== Proteins in one- and two-dimensional size-exclusion fractions of extracellular vesicles from pooled human plasma ==

Extracellular vesicles were isolated from pooled blood plasma of healthy donors, either by a single size-exclusion chromatography step or by a two-dimensional scheme. In the two-dimensional scheme, the vesicle-containing material from the first column is run over a second column and split into early, middle and late eluting fractions. Larger particles elute first in size-exclusion chromatography. The second dimension was designed to remove more of the lipoproteins and abundant plasma proteins that co-isolate with vesicles.

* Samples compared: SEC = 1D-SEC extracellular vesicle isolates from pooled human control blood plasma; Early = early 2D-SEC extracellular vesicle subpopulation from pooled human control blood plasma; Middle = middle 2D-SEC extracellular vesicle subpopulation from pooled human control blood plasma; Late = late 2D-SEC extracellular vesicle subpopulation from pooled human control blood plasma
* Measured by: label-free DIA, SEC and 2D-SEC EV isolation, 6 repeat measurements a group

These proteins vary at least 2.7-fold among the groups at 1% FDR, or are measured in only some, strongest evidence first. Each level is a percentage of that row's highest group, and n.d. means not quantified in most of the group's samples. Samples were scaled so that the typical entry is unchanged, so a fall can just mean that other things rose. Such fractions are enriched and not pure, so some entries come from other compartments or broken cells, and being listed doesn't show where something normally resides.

gene_name,name,SEC,Early,Middle,Late
APOA2,Apolipoprotein A-II,100,<1,<1,2
APOD,Apolipoprotein D,100,6,2,11
APOL1,Apolipoprotein L1,100,2,10,4
APOA1,Apolipoprotein A-I,100,3,5,4
APOC2,Apolipoprotein C-II,100,2,4,3
APOE,Apolipoprotein E,100,3,2,7
AGT,Angiotensinogen,6,56,41,100
P0DOX7,Immunoglobulin kappa light chain,12,100,87,81
YWHAE,14-3-3 protein epsilon,7,44,23,100
FABP5,Fatty acid-binding protein 5,4,100,67,95
C1QB,Complement C1q subcomponent subunit B,100,13,61,92
IGKV4-1,Immunoglobulin kappa variable 4-1,7,65,18,100
APOB,Apolipoprotein B-100,100,16,22,13
SERPINA3,Alpha-1-antichymotrypsin,8,58,56,100
A2M,Alpha-2-macroglobulin,28,100,51,14
PON1,Serum paraoxonase/arylesterase 1,100,8,13,31
H2BC5,Histone H2B type 1-D,3,64,40,100
FGG,Fibrinogen gamma chain,100,19,48,10
CPN1,Carboxypeptidase N catalytic chain,29,100,41,12
LPA,Apolipoprotein(a),100,7,7,9
C1QC,Complement C1q subcomponent subunit C,81,10,43,100
EEF1D,Elongation factor 1-delta,100,n.d.,n.d.,5
IGHV3-15,Immunoglobulin heavy variable 3-15,13,100,49,56
FCGBP,IgGFc-binding protein,94,100,61,10
HBA1,Hemoglobin subunit alpha,44,100,94,9
JUP,Junction plakoglobin,5,38,25,100
JCHAIN,Immunoglobulin J chain,13,100,26,14
IGHV3-64D,Immunoglobulin heavy variable 3-64D,6,54,47,100
RPL4,Large ribosomal subunit protein uL4,100,21,9,95
HP,Haptoglobin,46,100,54,19
IGKV2-30,Immunoglobulin kappa variable 2-30,8,50,55,100
CD5L,CD5 antigen-like,13,100,48,34
RPS3A,Small ribosomal subunit protein eS1,26,100,53,7
THBS4,Thrombospondin-4,9,25,21,100
PZP,Pregnancy zone protein,100,21,85,15
GNAI2,Guanine nucleotide-binding protein G(i) subunit alpha-2,n.d.,12,21,100
FGB,Fibrinogen beta chain,100,26,61,17
LGALS3BP,Galectin-3-binding protein,73,100,39,18
S100A6,Protein S100-A6,24,20,18,100
C4BPA,C4b-binding protein alpha chain,26,100,47,17
SLC6A8,Sodium- and chloride-dependent creatine transporter 1,53,26,59,100
HBB,Hemoglobin subunit beta,22,100,37,30
P0DOX2,Immunoglobulin alpha-2 heavy chain,67,87,100,27
ALB,Albumin,100,22,72,53
RPS9,Small ribosomal subunit protein uS4,n.d.,96,24,100
IGLC3,Immunoglobulin lambda constant 3,30,100,74,83
IGHM,Immunoglobulin heavy constant mu,39,100,60,27
PRG4,Proteoglycan 4,31,100,25,35
MSN,Moesin,100,45,25,69
IGHA1,Immunoglobulin heavy constant alpha 1,34,100,96,58
RPS18,Small ribosomal subunit protein uS13,29,97,51,100

Apolipoproteins and the HDL-associated enzyme paraoxonase 1 peak in the single-step isolate and fall to a third or less of that level in all second-dimension fractions. The fibrinogen chains also peak in the single-step isolate. The large plasma complexes alpha-2-macroglobulin, haptoglobin and IgM-associated J chain peak in the early fraction. Intracellular proteins such as 14-3-3 epsilon, plakoglobin and histone H2B are highest in the late fraction. Every fraction still contains plasma proteins and immunoglobulins, and the fractions differ in how much material they hold. The replicates are repeat measurements of a single pooled plasma sample, not samples from separate individuals.